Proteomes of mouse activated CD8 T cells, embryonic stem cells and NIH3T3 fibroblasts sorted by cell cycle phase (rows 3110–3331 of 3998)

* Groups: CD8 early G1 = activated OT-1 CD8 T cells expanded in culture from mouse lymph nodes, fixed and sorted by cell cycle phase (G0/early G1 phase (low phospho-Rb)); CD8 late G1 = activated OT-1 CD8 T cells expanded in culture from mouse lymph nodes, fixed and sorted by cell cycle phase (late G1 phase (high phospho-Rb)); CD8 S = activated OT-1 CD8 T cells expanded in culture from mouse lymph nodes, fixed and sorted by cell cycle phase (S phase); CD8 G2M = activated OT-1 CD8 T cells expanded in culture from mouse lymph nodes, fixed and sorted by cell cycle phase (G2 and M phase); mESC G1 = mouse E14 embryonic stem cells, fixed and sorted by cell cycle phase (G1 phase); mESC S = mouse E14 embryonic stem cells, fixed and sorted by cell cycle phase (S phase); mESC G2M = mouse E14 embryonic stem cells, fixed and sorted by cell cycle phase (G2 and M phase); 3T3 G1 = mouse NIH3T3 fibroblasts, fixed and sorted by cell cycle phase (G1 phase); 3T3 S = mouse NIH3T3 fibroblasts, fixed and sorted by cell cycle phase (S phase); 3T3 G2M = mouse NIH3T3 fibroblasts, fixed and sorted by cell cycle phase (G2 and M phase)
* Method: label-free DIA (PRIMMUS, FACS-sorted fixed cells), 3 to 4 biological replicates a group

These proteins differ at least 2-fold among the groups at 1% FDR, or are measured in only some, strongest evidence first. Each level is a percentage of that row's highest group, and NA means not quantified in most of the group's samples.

Gene,Description,CD8 early G1,CD8 late G1,CD8 S,CD8 G2M,mESC G1,mESC S,mESC G2M,3T3 G1,3T3 S,3T3 G2M
Mta1,Metastasis-associated protein MTA1,94,95,98,100,49,50,47,72,66,67
Calr,Calreticulin,41,39,37,36,26,28,31,96,100,78
Zfyve1,Zinc finger FYVE domain-containing protein 1,43,39,36,38,82,100,72,80,65,71
Scamp3,Secretory carrier-associated membrane protein 3,94,97,100,100,66,53,41,66,63,61
Ccnh,Cyclin-H,57,66,62,62,96,96,100,43,38,44
Champ1,Chromosome alignment-maintaining phosphoprotein 1,49,47,45,44,100,98,81,64,56,52
Cep43,Centrosomal protein 43,92,95,97,100,70,75,57,48,46,54
Arl8a,ADP-ribosylation factor-like protein 8A,100,94,96,97,61,43,36,93,87,76
Map6,Microtubule-associated protein 6,72,71,79,79,41,38,29,90,100,87
Fadd,FAS-associated death domain protein,99,100,100,97,33,33,32,65,75,52
Atg14,Beclin 1-associated autophagy-related key regulator,36,32,31,NA,79,100,82,NA,79,85
Ndrg3,Protein NDRG3,63,65,66,69,55,50,64,96,97,100
Stk16,Serine/threonine-protein kinase 16,81,68,72,76,NA,NA,29,100,69,63
Ino80,Chromatin-remodeling ATPase INO80,77,78,78,76,79,79,100,39,49,42
Hdhd5,Haloacid dehalogenase-like hydrolase domain-containing 5,100,77,74,74,77,76,87,37,40,40
Rpl36,Large ribosomal subunit protein eL36,39,39,33,35,78,85,100,60,86,73
Abcb10,"ATP-binding cassette sub-family B member 10, mitochondrial",58,49,50,46,38,50,45,100,89,98
Manf,Mesencephalic astrocyte-derived neurotrophic factor,34,31,30,31,60,57,51,100,96,80
Praf2,PRA1 family protein 2,49,49,48,49,63,77,59,94,93,100
Tufm,"Elongation factor Tu, mitochondrial",69,64,64,63,100,100,99,51,49,50
Fcsk,L-fucose kinase,59,49,49,48,100,92,99,74,73,75
Cdyl2,Chromodomain Y-like protein 2,36,35,34,43,100,71,45,NA,25,25
Phf10,PHD finger protein 10,92,99,100,100,42,54,45,50,52,59
St7,Suppressor of tumorigenicity 7 protein,23,41,34,39,NA,NA,NA,100,79,79
Wdr11,WD repeat-containing protein 11,58,48,50,49,55,61,67,100,90,90
Tmem260,Protein O-mannosyl-transferase TMEM260,NA,75,100,64,NA,NA,NA,22,NA,23
Tmem201,Transmembrane protein 201,55,44,45,63,100,96,99,57,54,64
Msl2,E3 ubiquitin-protein ligase MSL2,100,94,90,91,53,NA,47,54,42,67
Fam3a,Protein FAM3A,89,83,78,84,34,25,35,100,81,50
Anp32b,Acidic leucine-rich nuclear phosphoprotein 32 family member B,99,95,100,92,54,71,89,45,60,57
Jpt2,Jupiter microtubule associated homolog 2,25,29,28,29,63,68,53,74,100,75
Ccdc59,Thyroid transcription factor 1-associated protein 26,94,100,99,96,74,71,61,55,48,54
Mtx2,Metaxin-2,54,45,49,52,100,82,88,94,87,93
Naa16,"N-alpha-acetyltransferase 16, NatA auxiliary subunit",88,95,99,100,46,46,51,62,56,59
Hook1,Protein Hook homolog 1,36,44,48,42,99,100,93,NA,NA,NA
Oxnad1,Oxidoreductase NAD-binding domain-containing protein 1,47,47,47,45,100,88,92,54,62,70
Shfl,Shiftless antiviral inhibitor of ribosomal frameshifting protein homolog,NA,47,45,40,100,NA,NA,NA,NA,NA
Eurl,Protein EURL homolog,100,99,93,96,58,63,74,50,NA,42
Dcun1d1,DCN1-like protein 1,59,55,56,53,45,48,48,100,77,86
Pop4,Ribonuclease P protein subunit p29,70,75,79,75,78,86,100,50,46,52
Mpp7,MAGUK p55 subfamily member 7,50,49,52,51,100,79,88,51,48,55
Med25,Mediator of RNA polymerase II transcription subunit 25,46,43,43,44,100,95,95,55,52,58
Slc9a1,Sodium/hydrogen exchanger 1,54,47,54,45,98,89,83,100,97,91
Slc30a6,Zinc transporter 6,39,36,50,36,58,100,91,94,74,97
Tbk1,Serine/threonine-protein kinase TBK1,84,90,92,91,44,48,46,94,100,98
Gtf2a1,Transcription initiation factor IIA subunit 1,29,28,28,27,65,71,86,94,100,95
Guk1,Guanylate kinase,50,49,48,45,95,100,97,75,66,65
Anapc10,Anaphase-promoting complex subunit 10,51,41,46,50,100,97,87,70,71,78
Rnaseh2c,Ribonuclease H2 subunit C,86,94,98,100,58,57,51,36,49,43
Chmp2b,Charged multivesicular body protein 2b,46,47,43,50,78,44,37,95,100,93
Ercc4,DNA repair endonuclease XPF,100,88,89,90,83,75,96,53,47,54
Dhcr24,Delta(24)-sterol reductase,89,95,97,100,61,56,58,48,36,35
Lzic,Protein LZIC,100,88,86,76,44,52,45,61,62,64
Fam177a1,Protein FAM177A1,100,99,95,92,NA,NA,NA,51,58,66
Gtf2h2,General transcription factor IIH subunit 2,65,62,63,69,92,94,100,46,48,45
Spen,Msx2-interacting protein,65,66,67,69,99,100,78,50,58,47
Mff,Mitochondrial fission factor,81,74,74,73,50,49,41,100,85,86
Aph1a,Gamma-secretase subunit APH-1A,100,97,88,73,NA,NA,36,58,55,NA
Txnl4b,Thioredoxin-like protein 4B,35,40,31,31,46,21,53,100,53,69
Casp12,Caspase-12,NA,NA,47,85,NA,NA,NA,99,91,100
E2f2,Transcription factor E2F2,41,100,61,NA,NA,NA,NA,NA,NA,NA
Bag4,BAG family molecular chaperone regulator 4,41,44,46,48,95,100,92,57,65,61
Pofut1,GDP-fucose protein O-fucosyltransferase 1,78,73,75,77,47,52,48,97,100,93
Kiaa2013,Uncharacterized protein KIAA2013,100,89,86,87,76,65,57,52,44,47
Rps27,Small ribosomal subunit protein eS27,96,100,91,93,71,70,67,39,45,43
Polr2b,DNA-directed RNA polymerase II subunit RPB2,94,93,100,97,84,83,92,46,48,51
Msl1,Male-specific lethal 1 homolog,43,51,46,45,52,51,39,100,66,88
Xpnpep3,Xaa-Pro aminopeptidase 3,49,40,49,45,87,80,100,70,69,75
Smurf2,E3 ubiquitin-protein ligase SMURF2,NA,NA,NA,NA,34,NA,40,91,87,100
Cdkn1a,Cyclin-dependent kinase inhibitor 1,100,35,NA,NA,NA,NA,NA,NA,NA,NA
Atpsckmt,ATP synthase subunit C lysine N-methyltransferase,34,36,27,39,NA,NA,NA,92,79,100
Xpnpep2,Xaa-Pro aminopeptidase 2,82,72,89,100,NA,NA,NA,24,28,29
Dkc1,H/ACA ribonucleoprotein complex subunit DKC1,100,95,92,91,97,100,94,48,47,46
Rap1gap2,Rap1 GTPase-activating protein 2,100,74,72,75,NA,NA,NA,43,58,52
Serpine2,Glia-derived nexin,100,53,43,36,NA,NA,NA,NA,NA,NA
Cenpb,Major centromere autoantigen B,24,45,49,64,NA,63,55,72,77,100
Tpp1,Tripeptidyl-peptidase 1,41,32,33,34,27,31,28,84,100,87
Hmgcr,3-hydroxy-3-methylglutaryl-coenzyme A reductase,53,91,91,100,61,76,63,70,44,37
Aktip,AKT-interacting protein,55,42,41,44,90,100,78,62,58,73
Tnfrsf1b,Tumor necrosis factor receptor superfamily member 1B,95,100,99,99,NA,NA,NA,NA,34,NA
Irf2,Interferon regulatory factor 2,87,92,90,100,NA,NA,NA,43,53,59
Ppp1r13l,RelA-associated inhibitor,59,53,51,50,81,71,62,92,100,88
Mfn2,Mitofusin-2,52,62,62,60,60,65,47,100,95,92
Srp68,Signal recognition particle subunit SRP68,100,95,92,91,54,51,49,55,52,55
Arhgap28,Rho GTPase-activating protein 28,NA,NA,NA,NA,28,49,50,80,84,100
Nipsnap1,Protein NipSnap homolog 1,54,49,48,48,95,100,81,45,46,43
Cox10,"Protoheme IX farnesyltransferase, mitochondrial",43,41,45,44,79,99,78,100,78,99
Dctn4,Dynactin subunit 4,99,99,100,99,46,51,57,76,64,72
Iah1,Isoamyl acetate-hydrolyzing esterase 1 homolog,100,91,89,93,50,46,73,64,54,52
Sco1,"Protein SCO1 homolog, mitochondrial",58,47,47,50,100,85,89,91,85,61
Rangrf,Ran guanine nucleotide release factor,NA,NA,NA,NA,85,96,100,45,42,37
Vma21,Vacuolar ATPase assembly integral membrane protein Vma21,98,100,80,82,38,34,34,56,49,44
Arhgdia,Rho GDP-dissociation inhibitor 1,56,53,51,54,27,26,26,83,100,83
Stat2,Signal transducer and activator of transcription 2,100,79,76,70,46,38,41,47,45,39
Cltc,Clathrin heavy chain 1,100,91,89,88,46,46,53,75,69,74
Taf1a,TATA box-binding protein-associated factor RNA polymerase I subunit A,56,58,58,60,100,95,87,40,45,49
Msto1,Protein misato homolog 1,59,58,56,56,95,97,100,51,50,56
Got2,"Aspartate aminotransferase, mitochondrial",100,94,88,88,42,48,44,51,48,50
Numa1,Nuclear mitotic apparatus protein 1,100,97,99,98,65,65,61,53,49,53
Mmgt1,ER membrane protein complex subunit 5,56,50,53,56,44,48,44,98,99,100
Mylk,"Myosin light chain kinase, smooth muscle",NA,NA,NA,NA,100,38,50,99,89,95
Kansl1,KAT8 regulatory NSL complex subunit 1,65,64,68,66,100,91,84,44,54,64
Cfap298,Cilia- and flagella-associated protein 298,45,57,53,48,100,89,89,56,51,47
Pfkl,"ATP-dependent 6-phosphofructokinase, liver type",100,88,85,87,49,50,52,56,48,53
Mtrr,Methionine synthase reductase,49,44,49,48,81,100,93,75,68,66
Daglb,Diacylglycerol lipase-beta,79,92,89,100,NA,NA,41,NA,40,NA
Nabp1,SOSS complex subunit B2,42,37,45,51,NA,84,100,NA,NA,NA
Cd80,T-lymphocyte activation antigen CD80,100,47,48,47,NA,NA,NA,NA,NA,NA
Mink1,Misshapen-like kinase 1,47,44,43,42,73,58,58,87,100,92
Derl1,Derlin-1,92,100,98,98,49,52,54,88,75,90
Bloc1s5,Biogenesis of lysosome-related organelles complex 1 subunit 5,57,67,61,66,38,44,52,100,100,94
Colec12,Collectin-12,NA,NA,NA,NA,NA,NA,22,93,100,90
Gpn1,GPN-loop GTPase 1,32,38,40,35,91,100,82,53,58,62
Trim44,Tripartite motif-containing protein 44,NA,46,38,33,56,77,84,86,100,80
Cit,Citron Rho-interacting kinase,50,68,79,100,68,68,72,49,47,62
Gldc,"Glycine dehydrogenase (decarboxylating), mitochondrial",NA,NA,NA,NA,50,60,53,24,100,66
Prkar2a,cAMP-dependent protein kinase type II-alpha regulatory subunit,63,64,63,65,48,47,47,100,100,99
Hebp1,Heme-binding protein 1,NA,NA,NA,NA,87,90,100,58,58,53
Tprkb,EKC/KEOPS complex subunit Tprkb,100,86,85,91,64,72,87,54,49,56
Slc25a35,Solute carrier family 25 member 35,80,47,42,34,59,72,100,41,24,40
Calm1/Calm2/Calm3,Calmodulin-1,44,44,48,46,56,59,52,100,89,97
Rnf181,E3 ubiquitin-protein ligase RNF181,45,51,57,64,82,90,100,61,76,74
Fut11,GDP-fucose protein O-fucosyltransferase 4,57,58,58,50,45,55,46,100,83,87
Btbd9,BTB/POZ domain-containing protein 9,38,35,39,41,49,NA,64,NA,100,81
Lrp6,Low-density lipoprotein receptor-related protein 6,NA,NA,NA,NA,28,NA,100,36,26,34
Mrm3,"rRNA methyltransferase 3, mitochondrial",45,49,54,47,72,77,65,91,100,93
Polh,DNA polymerase eta,35,58,97,100,NA,NA,NA,NA,48,NA
Golph3,Golgi phosphoprotein 3,100,89,98,83,54,38,62,62,63,68
Rab27b,Ras-related protein Rab-27B,58,47,55,48,NA,NA,NA,100,88,91
Sephs1,"Selenide, water dikinase 1",98,95,99,100,43,55,59,76,74,76
Cad,Multifunctional protein CAD,100,98,96,93,64,60,68,55,48,54
Zrsr2,U2 small nuclear ribonucleoprotein auxiliary factor 35 kDa subunit-related protein 2,35,46,37,42,NA,76,100,NA,NA,NA
Pom121,Nuclear envelope pore membrane protein POM 121,90,93,98,100,49,50,50,60,53,56
Mndal,Myeloid cell nuclear differentiation antigen-like protein,100,89,82,80,NA,NA,NA,57,52,48
Mplkip,M-phase-specific PLK1-interacting protein,84,99,95,78,100,84,74,44,56,41
Ripk2,Receptor-interacting serine/threonine-protein kinase 2,48,46,45,43,NA,NA,NA,100,91,80
Dffb,DNA fragmentation factor subunit beta,100,77,82,80,NA,38,48,NA,NA,NA
Acot1,Acyl-coenzyme A thioesterase 1,NA,NA,NA,NA,35,29,26,100,84,86
Cblb,E3 ubiquitin-protein ligase CBL-B,98,100,98,100,45,39,32,33,43,33
Prorp,Mitochondrial ribonuclease P catalytic subunit,59,48,50,51,100,76,97,60,54,39
Slc27a4,Long-chain fatty acid transport protein 4,48,44,41,45,90,89,100,71,74,65
Neurl4,Neuralized-like protein 4,NA,NA,NA,33,93,100,93,71,84,75
H2az1/H2az2,Histone H2A.Z,97,88,99,100,65,81,97,37,57,54
Traf5,TNF receptor-associated factor 5,46,48,49,51,NA,NA,NA,100,81,87
Rnf169,E3 ubiquitin-protein ligase RNF169,100,89,98,95,NA,49,50,NA,NA,NA
Ank3,Ankyrin-3,34,34,41,35,58,35,25,100,82,84
Pi4k2a,Phosphatidylinositol 4-kinase type 2-alpha,57,60,60,50,87,95,98,99,92,100
Nsun4,5-cytosine rRNA methyltransferase NSUN4,43,45,50,41,90,100,91,93,98,87
Dis3l,DIS3-like exonuclease 1,98,99,99,100,73,66,56,57,46,45
Lipt2,"Octanoyl-[acyl-carrier-protein]:protein N-octanoyltransferase LIPT2, mitochondrial",NA,37,NA,38,87,NA,100,NA,NA,NA
Serinc1,Serine incorporator 1,91,83,87,89,35,34,52,86,100,98
Slc25a4,ADP/ATP translocase 1,64,59,59,56,48,40,42,95,100,97
Camsap3,Calmodulin-regulated spectrin-associated protein 3,NA,NA,NA,NA,99,100,94,28,NA,NA
Arsb,Arylsulfatase B,39,47,24,34,NA,NA,NA,96,100,79
Nepro,Nucleolus and neural progenitor protein,55,51,49,50,70,82,100,45,45,47
Ubxn2b,UBX domain-containing protein 2B,34,38,37,39,63,82,100,83,81,80
Cdca7,Cell division cycle-associated protein 7,46,100,72,67,94,91,99,NA,NA,NA
Sestd1,SEC14 domain and spectrin repeat-containing protein 1,NA,NA,NA,NA,NA,NA,36,100,82,87
Polr1b,DNA-directed RNA polymerase I subunit RPA2,57,61,59,57,100,88,91,44,44,45
Snapc4,snRNA-activating protein complex subunit 4,41,45,41,43,67,74,73,100,70,NA
Gk,Glycerol kinase,76,78,86,86,56,47,54,100,93,95
Smim7,Small integral membrane protein 7,NA,NA,NA,NA,34,NA,NA,100,70,79
Atpaf1,ATP synthase mitochondrial F1 complex assembly factor 1,44,39,38,39,91,100,76,83,65,72
Naxd,ATP-dependent (S)-NAD(P)H-hydrate dehydratase,83,72,68,73,41,54,44,100,93,96
Usp38,Ubiquitin carboxyl-terminal hydrolase 38,96,96,100,98,81,83,78,42,50,49
Rassf1,Ras association domain-containing protein 1,46,55,49,51,NA,41,35,100,68,74
Gps2,G protein pathway suppressor 2,99,91,100,97,NA,41,44,42,NA,41
Map3k20,Mitogen-activated protein kinase kinase kinase 20,58,53,46,43,NA,NA,NA,86,98,100
Wrap73,WD repeat-containing protein WRAP73,82,87,95,100,59,53,76,41,45,58
Mthfd1l,"Monofunctional C1-tetrahydrofolate synthase, mitochondrial",100,95,94,94,48,48,50,80,78,83
Mapk7,Mitogen-activated protein kinase 7,51,49,47,43,93,100,81,76,85,79
Rbm38,RNA-binding protein 38,84,94,98,100,52,44,41,NA,27,35
Atox1,Copper transport protein ATOX1,41,36,35,33,97,89,87,89,100,76
Cbx4,E3 SUMO-protein ligase CBX4,85,93,97,100,46,NA,NA,78,83,83
Alg14,UDP-N-acetylglucosamine transferase subunit ALG14,53,56,58,42,NA,81,NA,100,85,95
Smarcal1,SWI/SNF-related matrix-associated actin-dependent regulator of chromatin subfamily A-like protein 1,67,71,68,70,100,93,98,45,38,37
Tex30,Testis-expressed protein 30,71,89,90,100,63,40,32,30,40,37
Fam20b,Glycosaminoglycan xylosylkinase,43,46,50,50,51,42,44,100,90,84
Papolg,Poly(A) polymerase gamma,65,69,70,65,84,90,100,49,61,56
Rab5b,Ras-related protein Rab-5B,54,45,45,48,46,58,56,100,80,84
Malsu1,Mitochondrial assembly of ribosomal large subunit protein 1,36,52,59,55,89,97,94,100,96,100
Exoc6,Exocyst complex component 6,95,97,95,100,47,41,55,46,44,54
Otud5,OTU domain-containing protein 5,79,100,100,98,47,46,35,44,50,41
Ube4a,Ubiquitin conjugation factor E4 A,100,92,93,97,52,47,47,64,64,63
Ei24,Etoposide-induced protein 2.4,68,47,49,50,98,100,100,45,35,41
Scpep1,Retinoid-inducible serine carboxypeptidase,43,39,36,34,52,58,54,79,100,82
Plekha7,Pleckstrin homology domain-containing family A member 7,66,73,70,65,100,99,94,NA,48,NA
Erp29,Endoplasmic reticulum resident protein 29,38,37,38,37,52,50,46,88,100,80
Abcb6,ATP-binding cassette sub-family B member 6,90,99,96,100,60,86,95,45,56,53
Rsl24d1,Probable ribosome biogenesis protein RLP24,43,52,44,44,93,99,100,35,37,39
Depdc7,DEP domain-containing protein 7,NA,NA,NA,NA,100,89,94,NA,29,NA
Bsdc1,BSD domain-containing protein 1,62,50,58,48,88,100,88,94,92,74
Polrmt,"DNA-directed RNA polymerase, mitochondrial",49,54,56,55,100,98,99,54,55,59
Vars1,Valine--tRNA ligase,100,99,95,98,47,48,50,70,66,71
Mocs2,Molybdopterin synthase catalytic subunit,NA,24,30,NA,73,59,68,70,100,73
Pdcd1,Programmed cell death protein 1,100,54,45,48,NA,NA,NA,NA,NA,NA
Nudt19,Acyl-coenzyme A diphosphatase NUDT19,89,93,88,100,46,95,74,26,26,NA
Vma12,Vacuolar ATPase assembly protein VMA12,99,96,91,85,100,98,93,38,44,29
Pcnt,Pericentrin,49,52,65,67,90,100,98,47,53,59
Sass6,Spindle assembly abnormal protein 6 homolog,57,55,92,100,NA,50,67,NA,81,94
Gfer,FAD-linked sulfhydryl oxidase ALR,38,36,35,36,100,94,75,70,81,60
Rprd1a,Regulation of nuclear pre-mRNA domain-containing protein 1A,47,48,55,46,99,100,92,53,48,54
Mcm7,DNA replication licensing factor MCM7,83,100,96,85,82,84,87,47,52,48
Atxn7l3,Ataxin-7-like protein 3,40,37,37,43,NA,69,100,NA,NA,NA
Isy1,Pre-mRNA-splicing factor ISY1 homolog,86,96,100,88,68,64,54,41,45,41
Q91WE4,UPF0729 protein C18orf32 homolog,52,54,46,55,NA,NA,NA,NA,NA,100
Tmem254,Transmembrane protein 254,100,92,87,88,NA,30,39,NA,NA,NA
Eef2k,Eukaryotic elongation factor 2 kinase,55,59,54,60,39,54,42,100,93,85
Prkab1,5'-AMP-activated protein kinase subunit beta-1,100,97,96,93,52,45,47,85,92,82
Ctsa,Lysosomal protective protein,56,42,45,47,48,32,33,88,100,94
Rnf31,E3 ubiquitin-protein ligase RNF31,100,97,96,98,48,48,53,52,53,54
Fastkd1,"FAST kinase domain-containing protein 1, mitochondrial",NA,NA,NA,NA,84,88,100,42,48,37
Polr1f,DNA-directed RNA polymerase I subunit RPA43,93,100,92,89,65,61,52,34,34,32
Abcb8,Mitochondrial potassium channel ATP-binding subunit,55,49,50,43,65,66,87,95,97,100
Ngrn,Neugrin,41,37,40,41,100,90,99,67,77,65
Klhdc4,Kelch domain-containing protein 4,91,95,100,100,37,37,39,30,33,29
Rps6,Small ribosomal subunit protein eS6,51,52,52,50,100,91,92,69,77,64
Pawr,PRKC apoptosis WT1 regulator protein,NA,NA,NA,NA,49,47,46,95,100,90
St13,Hsc70-interacting protein,42,44,43,44,77,82,93,98,100,97
Ift20,Intraflagellar transport protein 20 homolog,48,41,45,50,98,100,97,65,75,65
Ddx46,Probable ATP-dependent RNA helicase DDX46,100,96,93,94,82,85,82,49,46,49
Lsm8,U6 snRNA-associated Sm-like protein LSm8,29,30,29,27,53,58,60,99,100,84